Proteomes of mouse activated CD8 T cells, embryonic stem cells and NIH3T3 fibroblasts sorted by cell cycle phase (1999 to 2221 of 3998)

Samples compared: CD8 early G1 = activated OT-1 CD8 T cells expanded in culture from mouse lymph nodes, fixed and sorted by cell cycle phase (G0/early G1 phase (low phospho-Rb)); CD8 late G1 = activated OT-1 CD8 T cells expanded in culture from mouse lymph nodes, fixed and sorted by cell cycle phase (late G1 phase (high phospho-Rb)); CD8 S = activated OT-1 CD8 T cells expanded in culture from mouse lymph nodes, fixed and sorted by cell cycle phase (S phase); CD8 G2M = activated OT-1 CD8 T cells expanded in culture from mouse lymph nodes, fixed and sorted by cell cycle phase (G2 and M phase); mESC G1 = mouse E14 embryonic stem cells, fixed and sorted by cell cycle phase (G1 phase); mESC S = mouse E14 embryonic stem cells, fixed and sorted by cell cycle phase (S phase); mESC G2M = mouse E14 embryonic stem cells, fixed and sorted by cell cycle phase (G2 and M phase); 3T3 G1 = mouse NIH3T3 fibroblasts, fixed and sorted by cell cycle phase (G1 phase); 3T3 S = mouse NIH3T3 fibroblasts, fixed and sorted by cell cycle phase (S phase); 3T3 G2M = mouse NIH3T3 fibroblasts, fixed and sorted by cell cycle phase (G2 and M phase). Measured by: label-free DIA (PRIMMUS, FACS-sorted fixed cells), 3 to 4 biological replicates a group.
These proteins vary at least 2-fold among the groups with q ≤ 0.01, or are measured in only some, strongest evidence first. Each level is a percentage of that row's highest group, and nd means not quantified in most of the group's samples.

| Gene | CD8 early G1 | CD8 late G1 | CD8 S | CD8 G2M | mESC G1 | mESC S | mESC G2M | 3T3 G1 | 3T3 S | 3T3 G2M |
| --- | --- | --- | --- | --- | --- | --- | --- | --- | --- | --- |
| Mrfap1 | 17 | 26 | 28 | 30 | 96 | 93 | 100 | 39 | 45 | 40 |
| Tmem245 | 61 | 62 | 63 | 57 | 23 | 47 | 44 | 82 | 100 | 78 |
| Mapkap1 | 20 | 21 | 20 | 24 | 100 | nd | 7 | 17 | 76 | 34 |
| Slc7a1 | 83 | 96 | 100 | 89 | 39 | 33 | 34 | 65 | 68 | 78 |
| Ebag9 | 42 | 37 | 37 | 36 | nd | nd | nd | 94 | 100 | 99 |
| Agfg1 | 100 | 94 | 98 | 95 | 48 | 49 | 48 | 41 | 43 | 39 |
| Dbnl | 100 | 93 | 94 | 94 | 35 | 34 | 37 | 54 | 54 | 50 |
| Ccnd3 | 100 | 63 | 59 | 70 | 50 | 30 | 41 | 40 | 27 | 23 |
| Plpp1 | nd | nd | nd | nd | nd | 21 | 30 | 100 | 95 | 79 |
| Rassf5 | 100 | 92 | 88 | 88 | nd | nd | nd | nd | nd | 23 |
| Tbcel | 100 | 85 | 83 | 83 | 35 | 40 | 43 | 54 | 55 | 51 |
| Dhrs1 | 88 | 76 | 74 | 77 | 34 | 37 | 32 | 97 | 94 | 100 |
| Mycbp2 | 100 | 93 | 91 | 96 | 27 | 33 | 32 | 42 | 42 | 49 |
| Cyth1 | 97 | 97 | 96 | 100 | 38 | 47 | 48 | 59 | 69 | 57 |
| Chek2 | 22 | 21 | 27 | 28 | 84 | 100 | 84 | 33 | 40 | 48 |
| S100pbp | 65 | 78 | 77 | 71 | 100 | 94 | 97 | nd | nd | 28 |
| Ncbp1 | 99 | 99 | 100 | 100 | 65 | 65 | 70 | 50 | 45 | 46 |
| Armt1 | 42 | 40 | 40 | 38 | 85 | 100 | 94 | 66 | 71 | 66 |
| Nenf | 12 | 18 | nd | 13 | nd | nd | nd | 91 | 100 | 85 |
| Reep6 | nd | nd | nd | nd | 100 | 100 | 91 | 24 | nd | nd |
| Uqcc3 | 89 | 78 | 100 | 76 | 43 | 39 | 50 | 28 | 28 | 24 |
| Nosip | 68 | 75 | 76 | 81 | 85 | 100 | 100 | 44 | 47 | 46 |
| Myo1e | 42 | 38 | 38 | 41 | 50 | 46 | 42 | 96 | 97 | 100 |
| Tmem263 | 56 | 62 | 62 | 62 | 36 | 37 | 52 | 100 | 94 | 97 |
| Top3b | 70 | 64 | 65 | 69 | 94 | 100 | 89 | 50 | 39 | 46 |
| Rdh14 | 49 | 42 | 43 | 41 | 43 | 34 | 34 | 100 | 94 | 88 |
| Sytl2 | 100 | 83 | 80 | 81 | nd | nd | nd | 46 | 28 | 49 |
| Cdk18 | nd | nd | nd | nd | 25 | nd | 41 | 87 | 100 | 95 |
| Klc2 | 53 | 44 | 45 | 46 | 61 | 57 | 50 | 99 | 91 | 100 |
| Ccdc43 | 42 | 36 | 36 | 35 | 100 | 90 | 78 | 66 | 75 | 74 |
| Brpf3 | nd | nd | 23 | 36 | 92 | 83 | 100 | 71 | 69 | 76 |
| Mea1 | 26 | 30 | 25 | 27 | nd | nd | 11 | 70 | 100 | 89 |
| Fcho2 | 57 | 51 | 42 | 41 | 57 | 47 | 55 | 100 | 100 | 96 |
| Igtp | 100 | 91 | 89 | 88 | nd | 30 | 18 | nd | nd | nd |
| Foxp1 | 100 | 98 | 97 | 98 | 32 | 33 | 43 | 42 | 37 | 38 |
| Chka | 49 | nd | nd | nd | 82 | 100 | 100 | 21 | 37 | 25 |
| Npat | 56 | 87 | 95 | 99 | 93 | 94 | 100 | 34 | 65 | 52 |
| Lipa | 100 | 83 | 78 | 86 | nd | nd | 18 | 46 | 46 | 46 |
| Mcm2 | 88 | 100 | 95 | 90 | 79 | 83 | 77 | 44 | 49 | 46 |
| Smpdl3b | 50 | 35 | 32 | 40 | 100 | 100 | 95 | nd | nd | nd |
| Zmynd11 | 96 | 100 | 98 | 98 | 38 | 52 | 33 | 77 | 71 | 67 |
| Pomp | 31 | 37 | 36 | 33 | 78 | 94 | 100 | 31 | 33 | 28 |
| St8sia1 | 100 | 93 | 92 | 91 | nd | 26 | 42 | nd | nd | nd |
| Odr4 | 75 | 74 | 72 | 76 | 40 | 43 | 55 | 100 | 95 | 99 |
| Sdc4 | nd | nd | nd | nd | nd | 29 | 29 | 100 | 99 | 85 |
| Lman2 | 100 | 98 | 97 | 98 | 51 | 51 | 48 | 73 | 70 | 70 |
| Mta3 | 85 | 82 | 82 | 82 | 82 | 81 | 100 | 43 | 41 | 44 |
| Cep85 | 34 | 45 | 40 | 44 | 71 | 100 | 94 | 39 | 38 | 41 |
| Btf3l4 | 16 | 15 | 17 | 16 | 52 | 42 | 41 | 100 | 91 | 80 |
| Taf9 | 64 | 69 | 67 | 70 | 100 | 98 | 98 | 46 | 48 | 53 |
| Zfyve16 | 52 | 46 | 39 | 41 | 44 | 48 | 40 | 97 | 87 | 100 |
| Steap1 | nd | nd | nd | nd | 28 | 26 | 26 | 79 | 95 | 100 |
| Ralb | 19 | 19 | 18 | 17 | 52 | 55 | 56 | 100 | 96 | 91 |
| Phf6 | 100 | 95 | 96 | 89 | 34 | 41 | 36 | 33 | 37 | 36 |
| Ptk2 | nd | nd | nd | nd | 35 | 37 | 38 | 94 | 100 | 95 |
| Agpat3 | 100 | 92 | 87 | 89 | 30 | 26 | 25 | 39 | 40 | 31 |
| Eif2d | 78 | 64 | 68 | 69 | 97 | 100 | 90 | 48 | 42 | 46 |
| Mpi | 40 | 36 | 36 | 35 | 100 | 92 | 93 | 74 | 64 | 71 |
| Sqor | 15 | 26 | 71 | 12 | 59 | 57 | 53 | 100 | 91 | 97 |
| H2bc21 | 100 | 86 | 91 | 95 | nd | nd | 10 | nd | nd | nd |
| Actl6a | 78 | 76 | 75 | 78 | 89 | 98 | 100 | 50 | 48 | 47 |
| Nqo2 | 40 | 39 | 45 | 34 | 82 | 79 | 73 | 100 | 96 | 91 |
| Slc33a1 | 54 | 44 | 40 | 43 | nd | nd | 29 | 100 | 94 | 83 |
| Asl | 100 | 91 | 84 | 84 | 46 | 47 | 50 | 99 | 99 | 99 |
| Stau1 | 39 | 43 | 43 | 46 | 67 | 70 | 79 | 79 | 100 | 91 |
| Stat3 | 98 | 92 | 89 | 90 | 52 | 46 | 51 | 100 | 88 | 93 |
| Chm | 100 | 86 | 86 | 85 | 46 | 32 | 43 | 70 | 66 | 69 |
| Znf296 | nd | nd | nd | 21 | 100 | 95 | 95 | nd | nd | nd |
| Pdgfrb | nd | nd | nd | nd | nd | 11 | 32 | 100 | 96 | 89 |
| Akt1s1 | 34 | 30 | 33 | 34 | 34 | 37 | 37 | 91 | 98 | 100 |
| Ube2r2 | 34 | 34 | 33 | 34 | 72 | 89 | 75 | 100 | 88 | 74 |
| Proser1 | 57 | 61 | 58 | 57 | 97 | 91 | 100 | 30 | 43 | nd |
| Adh5 | 85 | 79 | 76 | 76 | 89 | 99 | 100 | 56 | 48 | 50 |
| Wwp2 | 87 | 89 | 95 | 100 | 85 | 77 | 86 | 36 | 36 | 41 |
| Klc4 | 48 | 34 | 32 | 33 | 100 | 85 | 84 | 92 | 27 | 95 |
| Hspa2 | 24 | 30 | 34 | 39 | 73 | 66 | 52 | 94 | 97 | 100 |
| Anapc16 | 13 | 19 | 25 | 21 | 41 | 40 | 50 | 69 | 100 | 88 |
| Gins1 | 55 | 73 | 74 | 68 | 99 | 95 | 100 | 44 | 44 | 44 |
| Ndufs8 | 97 | 92 | 90 | 93 | 100 | 95 | 96 | 37 | 36 | 36 |
| Atp2a3 | 100 | 81 | 79 | 80 | 17 | 17 | 14 | nd | 83 | nd |
| Mob1b | 85 | 89 | 84 | 93 | 43 | 49 | 52 | 100 | 100 | 98 |
| Parp3 | 63 | 50 | 47 | 47 | nd | nd | nd | 100 | 82 | 88 |
| Tyk2 | 100 | 85 | 81 | 90 | nd | nd | nd | nd | 25 | nd |
| Akap1 | 30 | 35 | 32 | 30 | 93 | 100 | 92 | 47 | 53 | 49 |
| Cbx1 | 39 | 41 | 41 | 39 | 97 | 100 | 74 | 52 | 51 | 47 |
| Cenpt | 41 | 48 | 52 | 55 | 80 | 98 | 100 | 35 | 34 | 52 |
| Cnst | 67 | 56 | 54 | 47 | 37 | 30 | 26 | 97 | 100 | 94 |
| Mapkapk3 | 100 | 82 | 75 | 83 | nd | nd | 31 | 25 | 27 | 32 |
| Pdcd10 | 100 | 97 | 93 | 94 | 32 | 31 | 31 | 46 | 49 | 45 |
| Riok2 | 47 | 52 | 51 | 52 | 91 | 93 | 100 | 44 | 48 | 42 |
| Eif2b4 | 84 | 90 | 88 | 89 | 72 | 89 | 100 | 48 | 46 | 50 |
| Surf6 | 94 | 88 | 88 | 85 | 100 | 91 | 88 | 49 | 54 | 48 |
| Serhl | 70 | 65 | 68 | 67 | nd | 38 | 26 | 93 | 100 | 91 |
| Arhgap18 | 50 | 45 | 39 | 40 | nd | nd | nd | 94 | 93 | 100 |
| Whr1 | 100 | 84 | 85 | 81 | 66 | nd | 40 | 26 | nd | 39 |
| Pcyt1a | 60 | 50 | 48 | 47 | 60 | 64 | 60 | 96 | 100 | 92 |
| Rpusd2 | 92 | 99 | 97 | 98 | 94 | 89 | 100 | 49 | 38 | 40 |
| Rack1 | 47 | 51 | 50 | 46 | 95 | 91 | 100 | 58 | 68 | 64 |
| Rlig1 | 21 | nd | nd | nd | 77 | 87 | 100 | 82 | 82 | 85 |
| Me2 | 100 | 91 | 92 | 93 | 51 | 48 | 50 | 39 | 41 | 40 |
| Ap4b1 | 36 | 31 | 41 | 41 | 68 | nd | 100 | 80 | 67 | 88 |
| Eci2 | 43 | 38 | 41 | 43 | 43 | 44 | 52 | 100 | 90 | 94 |
| Mrpl4 | 83 | 100 | 92 | 96 | 68 | 70 | 78 | 49 | 48 | 46 |
| Etfdh | 83 | 68 | 67 | 66 | 39 | 34 | 35 | 100 | 86 | 95 |
| Tex10 | 51 | 50 | 48 | 49 | 99 | 95 | 100 | 38 | 38 | 40 |
| Hdac1 | 78 | 83 | 83 | 82 | 85 | 88 | 100 | 49 | 52 | 48 |
| Smu1 | 94 | 99 | 100 | 98 | 93 | 93 | 91 | 49 | 48 | 48 |
| Plod1 | 33 | 39 | 38 | 36 | 25 | 26 | 31 | 97 | 100 | 89 |
| Slc35c1 | 100 | 88 | 92 | 91 | nd | 39 | 33 | 53 | 50 | 47 |
| Col5a1 | 100 | 83 | 93 | 97 | nd | nd | nd | 30 | 27 | 24 |
| Gltp | 93 | 96 | 100 | 99 | 34 | 35 | 32 | 54 | 48 | 48 |
| Msh3 | 72 | 81 | 82 | 80 | 91 | 93 | 100 | 34 | 45 | 38 |
| Ganab | 57 | 52 | 51 | 52 | 43 | 46 | 47 | 99 | 100 | 99 |
| Obsl1 | nd | nd | nd | nd | 32 | 32 | 36 | 95 | 100 | 96 |
| Pole | 63 | 92 | 100 | 93 | 69 | 74 | 77 | 43 | 52 | 52 |
| Klc3 | 100 | 87 | 80 | 85 | nd | nd | 36 | nd | nd | nd |
| Mmab | 39 | 36 | 37 | 42 | nd | nd | 24 | 94 | 100 | 86 |
| Vps13a | 95 | 91 | 92 | 91 | 40 | 34 | 41 | 100 | 99 | 99 |
| Itprip | 26 | 27 | 25 | 26 | nd | 46 | nd | 100 | 52 | 55 |
| Tgm2 | nd | nd | nd | nd | 22 | 14 | 14 | 97 | 100 | 99 |
| Jade3 | 48 | 58 | 52 | 53 | 69 | 96 | 100 | 22 | 31 | 30 |
| Nifk | 75 | 77 | 74 | 71 | 89 | 100 | 82 | 48 | 48 | 43 |
| Cdk7 | 67 | 70 | 67 | 66 | 91 | 90 | 100 | 45 | 46 | 43 |
| Lrpap1 | 17 | 18 | 17 | 19 | 40 | 42 | 38 | 95 | 100 | 83 |
| Dhps | 30 | 32 | 33 | 41 | 45 | 56 | 51 | 100 | 80 | 86 |
| Nudt16l1 | 87 | 91 | 90 | 91 | 100 | 99 | 96 | 45 | 40 | 44 |
| Usp32 | 46 | nd | 35 | 36 | 35 | 46 | 55 | 88 | 100 | 87 |
| Clspn | 23 | 73 | 100 | 82 | 36 | 66 | 48 | 38 | 56 | 49 |
| Minpp1 | 26 | 27 | 26 | 23 | 35 | 52 | 56 | 86 | 100 | 81 |
| Rsl1d1 | 93 | 97 | 86 | 82 | 80 | 100 | 95 | 44 | 56 | 52 |
| Ror2 | nd | 84 | 100 | nd | 20 | 27 | 20 | 51 | 51 | 48 |
| Cacybp | 41 | 43 | 40 | 39 | 81 | 91 | 100 | 71 | 72 | 67 |
| Cd2bp2 | 81 | 89 | 90 | 89 | 100 | 96 | 81 | 45 | 52 | 48 |
| Cactin | 97 | 96 | 100 | 96 | 66 | 64 | 70 | 48 | 50 | 44 |
| Tpm3 | 88 | 84 | 83 | 85 | 38 | 39 | 35 | 86 | 100 | 84 |
| Ndufv1 | 97 | 91 | 96 | 95 | 95 | 100 | 97 | 44 | 44 | 40 |
| Amdhd2 | 100 | 90 | 85 | 86 | 43 | 41 | 46 | 43 | 43 | 44 |
| Mettl8 | 18 | nd | nd | nd | 100 | 82 | 75 | 98 | nd | 54 |
| Washc3 | 37 | 32 | 29 | 36 | 100 | 88 | 79 | 93 | 65 | 56 |
| Mri1 | 100 | 91 | 85 | 81 | 40 | 37 | 40 | 36 | 29 | 31 |
| Ube4b | 47 | 45 | 45 | 45 | 85 | 90 | 100 | 60 | 55 | 58 |
| Gprasp2 | nd | nd | nd | nd | 24 | 21 | 21 | 100 | 80 | 66 |
| Ankmy2 | 44 | 51 | 50 | 52 | 91 | 97 | 100 | 69 | 68 | 66 |
| Sdhaf2 | 19 | 25 | 26 | 25 | 52 | 50 | 49 | 95 | 100 | 89 |
| Ppp3cb | 51 | 52 | 50 | 54 | 42 | 44 | 45 | 93 | 100 | 91 |
| Mapre2 | 47 | 49 | 55 | 53 | 49 | 53 | 43 | 90 | 100 | 92 |
| Prcp | 42 | 27 | 35 | 34 | 22 | 31 | 26 | 100 | 94 | 83 |
| Mynn | 23 | 30 | 63 | 55 | 93 | 96 | 100 | nd | 51 | 88 |
| Uba5 | 51 | 48 | 44 | 47 | 47 | 41 | 43 | 100 | 84 | 84 |
| Tada2a | 34 | nd | 24 | 27 | 90 | 96 | 100 | 37 | 41 | 38 |
| Rpia | 100 | 96 | 83 | 99 | 27 | 36 | 31 | 43 | 46 | 48 |
| Mapkapk5 | 26 | 42 | 39 | 31 | 100 | 96 | 99 | nd | nd | nd |
| Lrrc58 | nd | 20 | 16 | 19 | nd | nd | nd | 77 | 99 | 100 |
| Atg9a | 43 | 32 | 33 | 39 | nd | 52 | 31 | 100 | 83 | 96 |
| Yes1 | 20 | nd | nd | nd | 82 | 89 | 100 | 53 | 60 | 61 |
| Ube2j1 | 99 | 99 | 93 | 100 | 45 | 41 | 35 | 94 | 90 | 89 |
| Hexa | 29 | 27 | 29 | 28 | 33 | 42 | 39 | 90 | 100 | 85 |
| Rabepk | 93 | 88 | 94 | 100 | 36 | 48 | 45 | 45 | 34 | 38 |
| Naa35 | 52 | 51 | 49 | 52 | 97 | 96 | 100 | 52 | 50 | 56 |
| Acot13 | 61 | 61 | 50 | 50 | 43 | 43 | 36 | 87 | 88 | 100 |
| Dhx30 | 52 | 51 | 52 | 54 | 95 | 95 | 100 | 46 | 47 | 48 |
| Nipsnap2 | 49 | 41 | 42 | 41 | 60 | 57 | 56 | 100 | 92 | 89 |
| B2m | 100 | 93 | 93 | 97 | nd | nd | nd | 12 | 38 | 28 |
| Pi4ka | 100 | 96 | 94 | 92 | 39 | 39 | 40 | 53 | 44 | 49 |
| Pbk | 54 | 78 | 90 | 92 | 48 | 41 | 40 | 78 | 85 | 100 |
| Polr1g | 80 | 91 | 92 | 88 | 98 | 100 | 94 | 48 | 60 | 51 |
| Pnkp | 100 | 91 | 90 | 96 | 51 | 48 | 53 | 61 | 59 | 64 |
| Ugt1a6 | nd | nd | nd | nd | 19 | nd | nd | 100 | 62 | 83 |
| Kif18a | nd | nd | 49 | 62 | nd | 60 | 100 | nd | 30 | 53 |
| Atp2b1 | 100 | 89 | 88 | 88 | 42 | 45 | 42 | 97 | 90 | 95 |
| Neil3 | nd | 13 | 87 | 100 | nd | nd | nd | nd | 17 | 24 |
| Man1a1 | 100 | 89 | 89 | 87 | nd | nd | nd | 27 | 26 | 20 |
| Tnpo2 | 33 | 30 | 27 | 28 | 91 | 79 | 100 | 64 | 48 | 55 |
| Tp53bp2 | nd | nd | 41 | 39 | 62 | 88 | 86 | 100 | 98 | 100 |
| Tnfrsf10b | 83 | 48 | 57 | 59 | 38 | nd | 22 | 77 | 78 | 100 |
| Arb2a | 86 | 82 | 84 | 84 | 43 | 39 | 41 | 99 | 100 | 96 |
| Aff4 | 30 | 32 | 34 | 35 | 98 | 100 | 93 | 83 | 78 | 74 |
| Nucks1 | 100 | 64 | 37 | 35 | 44 | 20 | 20 | 81 | 48 | 42 |
| Snx17 | 71 | 78 | 72 | 67 | 42 | 47 | 43 | 100 | 98 | 90 |
| Bloc1s4 | 100 | 97 | 77 | 83 | 27 | 27 | 33 | 58 | 68 | 63 |
| Ehd3 | 48 | 50 | 50 | 45 | 18 | 25 | 15 | 89 | 100 | 85 |
| Pter | nd | nd | nd | 14 | nd | nd | nd | 66 | 73 | 100 |
| Dusp12 | 52 | 55 | 58 | 59 | 91 | 91 | 100 | 53 | 47 | 40 |
| Dcaf5 | 95 | 87 | 90 | 96 | 46 | 49 | 51 | 100 | 89 | 86 |
| Pten | 75 | 64 | 63 | 65 | 47 | 39 | 52 | 100 | 100 | 94 |
| Ddx21 | 89 | 97 | 93 | 87 | 97 | 99 | 100 | 46 | 49 | 46 |
| Serpinb1a | 29 | 23 | 22 | 21 | nd | 12 | 17 | 70 | 100 | 68 |
| Optn | nd | nd | nd | 18 | nd | 28 | 35 | 85 | 83 | 100 |
| Phf8 | 95 | 94 | 100 | 96 | 60 | 65 | 67 | 29 | 42 | 25 |
| Ociad1 | 54 | 54 | 53 | 52 | 44 | 44 | 45 | 99 | 96 | 100 |
| Exosc10 | 95 | 100 | 99 | 100 | 73 | 74 | 71 | 45 | 46 | 44 |
| Sil1 | 68 | 62 | 63 | 59 | 35 | 41 | 41 | 100 | 92 | 90 |
| Pprc1 | 39 | 48 | 49 | 53 | 100 | 96 | 94 | nd | nd | 33 |
| Ttc38 | 100 | 72 | 71 | 63 | 33 | 35 | 41 | 43 | 34 | 33 |
| Ipo4 | 56 | 54 | 52 | 52 | 47 | 45 | 50 | 91 | 90 | 100 |
| Mtmr12 | 100 | 96 | 92 | 100 | 63 | 69 | 80 | 55 | 48 | 57 |
| Acaa2 | 100 | 86 | 81 | 85 | 76 | 76 | 82 | 55 | 48 | 49 |
| Stoml2 | 80 | 80 | 78 | 79 | 97 | 100 | 98 | 36 | 35 | 36 |
| Nsmaf | 100 | 92 | 90 | 94 | nd | nd | 36 | 52 | 48 | 51 |
| Arl2bp | nd | nd | nd | nd | 33 | 36 | 29 | 100 | 87 | 83 |
| Mavs | 100 | 87 | 87 | 86 | 40 | 35 | 37 | 62 | 76 | 71 |
| Cfdp1 | 41 | 43 | 44 | 41 | 100 | 96 | 85 | 56 | 65 | 58 |
| Zfp809 | 22 | 22 | 23 | 23 | 60 | 52 | 40 | 100 | 55 | 56 |
| Trim33 | 77 | 77 | 78 | 78 | 86 | 99 | 100 | 54 | 51 | 47 |
| Bet1 | 33 | 35 | nd | 27 | 59 | 62 | 49 | 100 | 82 | 87 |
| Axin1 | 27 | 28 | 29 | 30 | 48 | 65 | 73 | 79 | 100 | 87 |
| Trim27 | 42 | 60 | 67 | 69 | 87 | 100 | 90 | 31 | 38 | 25 |
| Dlst | 93 | 84 | 83 | 81 | 33 | 35 | 33 | 94 | 100 | 84 |
| Lyst | 81 | 95 | 94 | 100 | nd | nd | 26 | nd | nd | 54 |
| Ptpa | 100 | 92 | 88 | 79 | 43 | 46 | 47 | 83 | 73 | 77 |
| Agfg2 | 81 | 96 | 99 | 100 | 39 | 45 | 48 | 79 | 88 | 91 |
| Mettl5 | 50 | 31 | 57 | 78 | 98 | 100 | 98 | 22 | 29 | nd |
| Rab3gap2 | 54 | 50 | 50 | 51 | 50 | 49 | 48 | 100 | 93 | 97 |
| Dipk1a | 25 | 24 | 31 | 26 | nd | nd | 48 | 100 | 89 | nd |
| Dnaja1 | 82 | 100 | 98 | 95 | 76 | 79 | 78 | 45 | 45 | 43 |
| Cd151 | 24 | 20 | 25 | 21 | 61 | 66 | 74 | 89 | 79 | 100 |
| Prex1 | 100 | 89 | 84 | 92 | nd | 27 | 35 | nd | 67 | nd |
| Mtnd5 | 67 | 57 | 66 | 59 | 100 | 80 | 39 | 31 | 25 | 11 |
| Coq7 | 40 | 43 | 44 | 48 | 77 | 70 | 100 | 83 | 80 | 82 |
| Dnajc10 | 39 | 34 | 34 | 35 | 46 | 46 | 45 | 96 | 100 | 94 |
| Nsmce1 | 61 | 64 | 70 | 69 | 100 | 98 | 97 | 37 | 41 | 42 |
| Pacsin3 | nd | nd | nd | nd | nd | 41 | 34 | 86 | 100 | 93 |
| Sphk2 | 51 | 48 | 48 | 50 | 45 | 48 | 36 | 100 | 22 | 24 |